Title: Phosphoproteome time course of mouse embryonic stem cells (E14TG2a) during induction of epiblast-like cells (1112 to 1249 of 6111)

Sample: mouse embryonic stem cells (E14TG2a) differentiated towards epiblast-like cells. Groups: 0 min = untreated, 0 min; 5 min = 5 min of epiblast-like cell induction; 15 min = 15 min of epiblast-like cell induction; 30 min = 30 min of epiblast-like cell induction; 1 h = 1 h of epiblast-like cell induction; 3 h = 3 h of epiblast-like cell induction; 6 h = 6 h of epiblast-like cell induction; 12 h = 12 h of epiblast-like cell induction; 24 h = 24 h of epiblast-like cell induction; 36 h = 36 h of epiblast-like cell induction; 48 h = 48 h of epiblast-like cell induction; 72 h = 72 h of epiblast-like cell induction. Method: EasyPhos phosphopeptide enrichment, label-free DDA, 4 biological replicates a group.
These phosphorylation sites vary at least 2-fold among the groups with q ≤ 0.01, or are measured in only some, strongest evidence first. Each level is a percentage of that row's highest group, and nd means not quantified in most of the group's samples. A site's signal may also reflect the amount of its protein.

Gene name	Site	Protein id	Name	0 min	5 min	15 min	30 min	1 h	3 h	6 h	12 h	24 h	36 h	48 h	72 h
Sptan1	S1031	P16546	Spectrin alpha chain, non-erythrocytic 1	46	7	7	7	7	21	67	100	48	52	80	15
Clip1	S194	Q922J3	CAP-Gly domain-containing linker protein 1	35	28	22	22	28	24	24	29	20	22	52	100
Fhod1	T499	Q6P9Q4	FH1/FH2 domain-containing protein 1	17	77	93	100	74	41	13	18	26	15	nd	nd
Arid1b	S1818	E9Q4N7	AT-rich interaction domain 1B	100	90	80	66	70	83	70	82	48	23	23	42
Jund	S249	P15066	Transcription factor JunD	21	29	33	36	43	46	29	19	19	17	56	100
Gys1	S645	Q9Z1E4	Glycogen [starch] synthase, muscle	24	93	100	86	82	nd	nd	nd	9	nd	nd	5
Nvl	S210	Q9DBY8	Nuclear valosin-containing protein-like	33	37	33	16	29	32	46	30	73	100	78	81
Ska3	S154	Q8C263	SKA complex subunit 3	22	91	87	100	69	50	34	20	40	56	37	34
Bcor	S571	Q8CGN4	BCL-6 corepressor	32	23	20	24	27	36	41	62	100	79	44	54
Rab11fip1	S282	Q9D620	Rab11 family-interacting protein 1	94	100	97	75	44	20	nd	nd	nd	nd	26	14
Ercc6l	S980	Q8BHK9	DNA excision repair protein ERCC-6-like	37	100	90	62	64	19	20	18	24	20	13	12
Chd4	S1563	Q6PDQ2	Chromodomain-helicase-DNA-binding protein 4	18	32	29	21	26	24	27	31	54	63	77	100
Mrtfa	S423	Q8K4J6	Myocardin-related transcription factor A	nd	64	100	76	45	nd	nd	nd	7	nd	nd	nd
Dennd2b	S476 and/or T479	Q924W7	DENN domain-containing protein 2B	100	3	nd	nd	nd	nd	3	10	11	6	4	nd
Ncaph	S25	Q8C156	Condensin complex subunit 2	43	100	91	69	50	38	40	26	35	41	29	39
Pxn	S130	Q8VI36	Paxillin	8	46	75	100	86	74	33	nd	22	35	30	29
Skt	S361	A2AQ25	Sickle tail protein	29	23	17	24	35	54	71	77	70	100	74	37
Crtc1	T423 and/or S429	Q68ED7	CREB-regulated transcription coactivator 1	nd	78	100	88	82	41	24	nd	nd	23	nd	14
Map1b	S2030	P14873	Microtubule-associated protein 1B	25	26	29	34	32	35	34	29	48	76	100	79
Fchsd2	S646	Q3USJ8	F-BAR and double SH3 domains protein 2	14	100	88	72	39	22	22	18	15	18	14	20
Phactr2	S55	B1AVN8	Phosphatase and actin regulator	83	72	42	56	65	100	91	67	24	11	nd	nd
Add3	S402	Q9QYB5	Gamma-adducin	47	100	99	54	41	21	8	nd	nd	nd	nd	nd
Epb4.1l1	S546	A2AUK5	Band 4.1-like protein 1	100	20	45	9	29	72	71	61	24	8	10	6
Tp53bp1	S533	P70399	TP53-binding protein 1	33	35	33	31	26	30	30	32	45	91	100	90
Dbn1	S385	Q9QXS6	Drebrin	nd	nd	12	nd	nd	12	13	nd	nd	20	48	100
Itpr3	S934	P70227	Inositol 1,4,5-trisphosphate-gated calcium channel ITPR3	100	54	54	11	12	17	nd	nd	nd	nd	nd	nd
Bcar3	S312	Q9QZK2	Breast cancer anti-estrogen resistance protein 3 homolog	34	15	24	27	42	61	72	100	45	33	37	68
Vamp3	S48	P63024	Vesicle-associated membrane protein 3	nd	85	100	79	47	nd	nd	nd	nd	14	nd	17
Prrc2c	S102	Q3TLH4	Protein PRRC2C	16	39	69	64	100	74	33	22	34	40	39	35
Ccdc43	T137	Q9CR29	Coiled-coil domain-containing protein 43	20	59	48	100	66	59	43	29	27	20	20	17
Chmp2b	S199	Q8BJF9	Charged multivesicular body protein 2b	88	98	88	100	98	72	80	56	49	29	30	56
Sash1	S831	P59808	SAM and SH3 domain-containing protein 1	42	26	21	34	32	35	44	68	73	86	78	100
Gab1	S257	Q9QYY0	GRB2-associated-binding protein 1	nd	100	75	67	58	30	23	59	31	74	28	7
Utf1	S18	Q6J1H4	Undifferentiated embryonic cell transcription factor 1	13	12	13	17	18	13	14	36	90	100	37	91
Sall3	S47	Q62255	Sal-like protein 3	44	30	nd	56	72	49	55	100	53	41	10	nd
Nhsl3	S812	A2A7S8	NHS-like protein 3	15	89	100	28	24	nd	nd	nd	nd	nd	nd	nd
Map4k4	S836	P97820	Mitogen-activated protein kinase kinase kinase kinase 4	9	16	nd	nd	14	26	51	60	60	51	73	100
Adrb3	S383	P25962	Beta-3 adrenergic receptor	100	56	62	57	51	nd	64	62	55	46	20	4
Utf1	S265	Q6J1H4	Undifferentiated embryonic cell transcription factor 1	11	19	9	21	20	11	7	19	71	95	100	79
Hmga1	S103	P17095	High mobility group protein HMG-I/HMG-Y	24	12	17	12	21	26	14	21	21	35	92	100
Fry	S2515	E9Q8I9	Protein furry homolog	85	66	62	94	79	100	76	58	33	16	nd	nd
Styxl2	S432	Q148W8	Serine/threonine/tyrosine-interacting-like protein 2	nd	8	8	19	17	16	36	100	51	60	7	nd
Ric1	T991	Q69ZJ7	Guanine nucleotide exchange factor subunit RIC1	38	100	90	73	87	53	28	16	22	30	29	27
Ankrd11	S1808	E9Q4F7	Ankyrin repeat domain-containing protein 11	100	84	58	45	19	13	8	nd	14	7	nd	nd
Psmf1	S189	Q8BHL8	Proteasome inhibitor PI31 subunit	nd	100	79	100	60	23	15	14	17	58	19	20
Sh3pxd2a	S546	O89032	SH3 and PX domain-containing protein 2A	81	100	nd	89	64	64	79	96	69	33	19	14
Shroom2	S198	A2ALU4	Protein Shroom2	21	24	6	3	5	10	49	74	65	64	27	100
Gtse1	S720	Q8R080	G2 and S phase-expressed protein 1	37	73	100	54	58	54	51	36	49	48	23	20
Clip1	S203	Q922J3	CAP-Gly domain-containing linker protein 1	42	31	11	24	34	17	33	33	26	29	55	100
Hspa4	S548	Q61316	Heat shock 70 kDa protein 4	9	14	16	18	17	14	15	14	13	19	100	35
Fcho2	S487	Q3UQN2	F-BAR domain only protein 2	69	80	80	83	100	87	65	45	41	33	23	35
Jund	S253	P15066	Transcription factor JunD	22	31	35	39	46	48	31	20	19	18	59	100
Nhsl3	S416	A2A7S8	NHS-like protein 3	100	72	67	47	61	63	59	60	37	26	19	nd
Prrc2b	S418	Q7TPM1	Protein PRRC2B	90	39	65	80	78	98	100	75	52	67	36	18
Smn1	T22	P97801	Survival motor neuron protein	20	14	16	19	21	18	17	33	47	59	80	100
Rreb1	S1450	Q3UH06	Ras-responsive element-binding protein 1	100	83	70	55	55	71	60	42	39	18	29	50
Shroom3	S1219	Q9QXN0	Protein Shroom3	49	21	19	32	29	27	56	100	65	60	49	49
Nhsl3	S838	A2A7S8	NHS-like protein 3	100	42	37	20	22	28	39	28	19	18	15	14
Med1	T1051	Q925J9	Mediator of RNA polymerase II transcription subunit 1	100	96	74	88	73	69	62	56	34	22	34	47
Parva	S4	Q9EPC1	Alpha-parvin	39	59	77	89	100	72	64	52	46	20	17	68
Cabin1	T2118	G3X8Q1	Calcineurin-binding protein cabin-1	80	100	96	75	57	16	10	8	34	7	6	10
Stim1	S257	P70302	Stromal interaction molecule 1	53	100	71	nd	45	21	17	8	25	nd	nd	83
Psip1	S272	Q99JF8	PC4 and SFRS1-interacting protein	nd	7	7	nd	nd	nd	6	nd	7	5	84	100
Zc3hav1	S324	D3Z5I1	Zinc finger CCCH-type antiviral protein 1	42	20	17	26	25	32	55	100	34	15	nd	nd
Hjurp	S567	Q6PG16	Holliday junction recognition protein	38	32	28	32	31	37	40	46	65	100	85	67
Mark3	S383	Q03141	MAP/microtubule affinity-regulating kinase 3	37	22	16	41	45	47	49	69	63	100	65	64
U2surp	S932	Q6NV83	U2 snRNP-associated SURP motif-containing protein	14	16	10	22	29	29	25	29	21	27	100	86
Tmem63b	S115	Q3TWI9	Mechanosensitive cation channel TMEM63B	31	53	67	74	45	32	17	22	18	53	46	100
Lmna	S404	P48678	Prelamin-A/C	10	83	41	87	13	33	40	100	66	52	46	3
Mapk4	S408 and/or S411	Q6P5G0	Mitogen-activated protein kinase 4	22	22	18	17	14	19	25	59	47	41	34	100
Parva	S8	Q9EPC1	Alpha-parvin	31	57	76	89	100	72	64	55	46	20	17	64
Bcar1	S438	Q61140	Breast cancer anti-estrogen resistance protein 1	9	9	nd	15	17	19	25	91	62	100	85	nd
Tmc8	S663	Q7TN58	Transmembrane channel-like protein 8	22	100	89	80	71	56	55	49	29	12	nd	nd
Lpar1	S358	P61793	Lysophosphatidic acid receptor 1	100	24	26	14	12	7	nd	nd	nd	nd	nd	nd
Arrb1	S412	Q8BWG8	Beta-arrestin-1	nd	nd	nd	nd	nd	11	8	8	9	nd	15	100
Cobl	S268	Q5NBX1	Protein cordon-bleu	67	43	31	78	56	61	67	100	68	25	13	nd
Bcl7c	S103	O08664	B-cell CLL/lymphoma 7 protein family member C	33	34	29	22	21	24	34	27	21	8	37	100
Ulk1	S718	O70405	Serine/threonine-protein kinase ULK1	100	74	64	75	62	75	76	92	50	31	32	26
Phf3	S1529	B2RQG2	PHD finger protein 3	41	61	88	91	100	49	29	19	23	21	nd	nd
Cyld	S414 and/or S418	Q80TQ2	Ubiquitin carboxyl-terminal hydrolase CYLD	100	86	59	38	24	37	40	48	25	nd	13	14
Klf3	S249	Q60980	Krueppel-like factor 3	91	50	62	39	54	100	60	26	14	nd	nd	26
Ank3	S960	G5E8K5	Ankyrin-3	100	87	96	54	41	60	63	47	36	20	nd	64
Akap1	S103	O08715	A-kinase anchor protein 1, mitochondrial	100	26	20	26	44	76	61	87	60	46	53	26
Tfeb	S137 and/or S141	Q9R210	Transcription factor EB	90	63	71	75	80	89	100	83	47	23	16	nd
Pfkfb3	S441	A0A0A6YY64	6-phosphofructo-2-kinase/fructose-2,6-biphosphatase 3	38	77	100	97	61	7	12	nd	13	44	25	18
Zzz3	S97	Q6KAQ7	ZZ-type zinc finger-containing protein 3	nd	53	74	55	100	98	25	13	7	13	nd	10
Myo9a	S2293	Q8C170	Unconventional myosin-IXa	29	77	73	100	93	41	14	nd	nd	17	nd	nd
Mki67	S498	E9PVX6	Proliferation marker protein Ki-67	15	29	29	15	34	44	61	46	81	100	66	90
Zbtb21	S434	E9Q3R9	Zinc finger and BTB domain containing 21	100	61	47	nd	63	nd	nd	nd	10	15	20	58
Morc1	S609	Q9WVL5	MORC family CW-type zinc finger protein 1	100	32	32	19	26	34	41	38	72	87	50	nd
Map7d1	S127	A2AJI0	MAP7 domain-containing protein 1	24	16	7	7	16	14	23	59	63	35	56	100
Srpk2	S476	O54781	SRSF protein kinase 2	20	13	17	12	14	27	62	65	52	55	88	100
Pxn	S261	Q8VI36	Paxillin	nd	nd	17	45	68	100	87	85	51	20	24	55
Mtor	S2481	Q9JLN9	Serine/threonine-protein kinase mTOR	16	26	11	20	36	62	72	66	54	100	22	31
Mybbp1a	S1253	Q7TPV4	Myb-binding protein 1A	34	25	21	30	50	47	65	60	72	100	73	49
Prkd3	S391	Q8K1Y2	Serine/threonine-protein kinase D3	54	100	94	79	57	44	18	nd	nd	56	49	53
Palm3	S87	A2TJV2	Paralemmin-3	16	40	40	51	60	47	27	36	88	100	63	42
Tcof1	S87	O08784	Treacle protein	nd	nd	nd	18	nd	26	34	nd	nd	23	9	100
Dennd2b	S42	Q924W7	DENN domain-containing protein 2B	17	50	100	95	85	33	44	22	nd	20	nd	12
Cdc42ep4	S136	Q9JM96	Cdc42 effector protein 4	4	14	12	22	21	42	68	100	53	28	30	25
Ptpn12	S606	P35831	Tyrosine-protein phosphatase non-receptor type 12	32	22	23	26	35	75	100	87	58	57	49	44
Surf2	S93	P09926	Surfeit locus protein 2	27	23	20	13	20	20	21	27	32	59	100	68
Mapt	S692	P10637	Microtubule-associated protein	44	77	69	100	59	44	46	41	33	10	11	nd
Tfe3	S560 and/or S561	Q64092	Transcription factor E3	19	12	24	28	88	98	91	87	100	82	93	90
Spout1	T370	Q3UHX9	28S rRNA (uridine-N(3))-methyltransferase	nd	1	100	1	3	4	5	4	3	4	6	13
Mtmr12	S564	Q80TA6	Myotubularin-related protein 12	100	92	70	50	34	25	28	16	nd	nd	nd	nd
Ncor2	S2012	Q9WU42	Nuclear receptor corepressor 2	46	95	69	100	68	55	45	39	32	19	28	44
Ensa	S109	P60840	Alpha-endosulfine	100	39	42	10	7	nd	nd	nd	nd	nd	nd	nd
Prrc2c	S2798	Q3TLH4	Protein PRRC2C	22	40	57	79	100	77	42	32	20	39	nd	15
Septin1	S314	P42209	Septin-1	18	20	16	100	52	45	58	55	39	31	17	nd
Aak1	S635	Q3UHJ0	AP2-associated protein kinase 1	96	100	73	59	48	26	31	28	36	13	37	16
Mki67	S3061	E9PVX6	Proliferation marker protein Ki-67	nd	nd	7	nd	nd	nd	nd	nd	nd	nd	100	44
Rnf113a1	S6	Q8R3P8	Ring finger protein 113A1	30	91	88	100	86	34	29	nd	31	42	28	24
Foxi3	S268	D3Z120	Forkhead box protein I3	nd	nd	nd	nd	nd	nd	nd	10	61	92	100	85
Aff4	S831	Q9ESC8	AF4/FMR2 family member 4	13	69	78	87	59	66	55	84	84	100	50	23
Pabir1	S267	Q9DB52	P2R1A-PPP2R2A-interacting phosphatase regulator 1	46	84	100	75	63	19	19	16	28	25	28	72
Tet2	S23	Q4JK59	Methylcytosine dioxygenase TET2	76	84	72	100	82	66	63	50	33	15	nd	nd
Bach2	S509	P97303	Transcription regulator protein BACH2	100	80	84	99	98	78	71	53	18	nd	nd	38
Sos1	S1082	Q62245	Son of sevenless homolog 1	60	22	24	29	43	80	100	78	73	67	77	61
H2ax	S137	P27661	Histone H2AX	16	25	32	15	17	17	16	18	15	14	100	84
Bahcc1	S1662	Q3UHR0	BAH and coiled-coil domain-containing protein 1	nd	23	23	25	21	17	19	32	50	42	86	100
Prr14	S140	Q7TPN9	Proline-rich protein 14	17	27	22	34	31	47	59	100	63	64	33	21
Pdcd4	S94	Q61823	Programmed cell death protein 4	99	99	89	100	92	88	91	73	69	25	32	58
Map4	S785	P27546	Microtubule-associated protein 4	100	86	81	83	69	61	57	57	71	48	39	31
Bend3	S498	Q6PAL0	BEN domain-containing protein 3	25	24	20	27	20	nd	nd	10	32	86	100	84
Tmem51	S178	Q99LG1	Transmembrane protein 51	91	72	100	80	87	96	46	82	34	15	11	nd
Atxn2l	S109	Q7TQH0	Ataxin-2-like protein	18	51	59	73	91	100	71	44	31	53	57	45
Eif3c	S907	Q8R1B4	Eukaryotic translation initiation factor 3 subunit C	55	100	73	37	nd	nd	nd	nd	11	25	27	20
Bcl2l13	S347	P59017	Bcl-2-like protein 13	17	27	33	30	61	70	55	14	29	22	52	100
Rnf20	S524	Q5DTM8	E3 ubiquitin-protein ligase BRE1A	19	41	66	97	100	58	37	nd	13	nd	14	21
Eif2d	S238	Q61211	Eukaryotic translation initiation factor 2D	29	nd	nd	7	9	18	50	100	37	nd	nd	20
Dnm1	S774	P39053	Dynamin-1	73	87	80	90	81	95	100	81	39	12	21	85
Ppp1r1a	S67	Q9ERT9	Protein phosphatase 1 regulatory subunit 1A	32	28	24	26	15	16	20	27	43	91	100	76
Shroom3	S1477	Q9QXN0	Protein Shroom3	21	68	72	97	100	54	26	nd	23	51	22	49
Lsr	S313	Q99KG5	Lipolysis-stimulated lipoprotein receptor	12	9	nd	nd	nd	nd	nd	nd	nd	8	16	100
Gtse1	S726	Q8R080	G2 and S phase-expressed protein 1	40	72	100	59	66	63	55	37	51	52	24	21
Ahctf1	S1214	Q8CJF7	Protein ELYS	27	96	100	90	61	28	20	21	25	37	29	32
Akap12	S498	Q9WTQ5	A-kinase anchor protein 12	61	45	38	28	44	40	55	62	100	56	34	15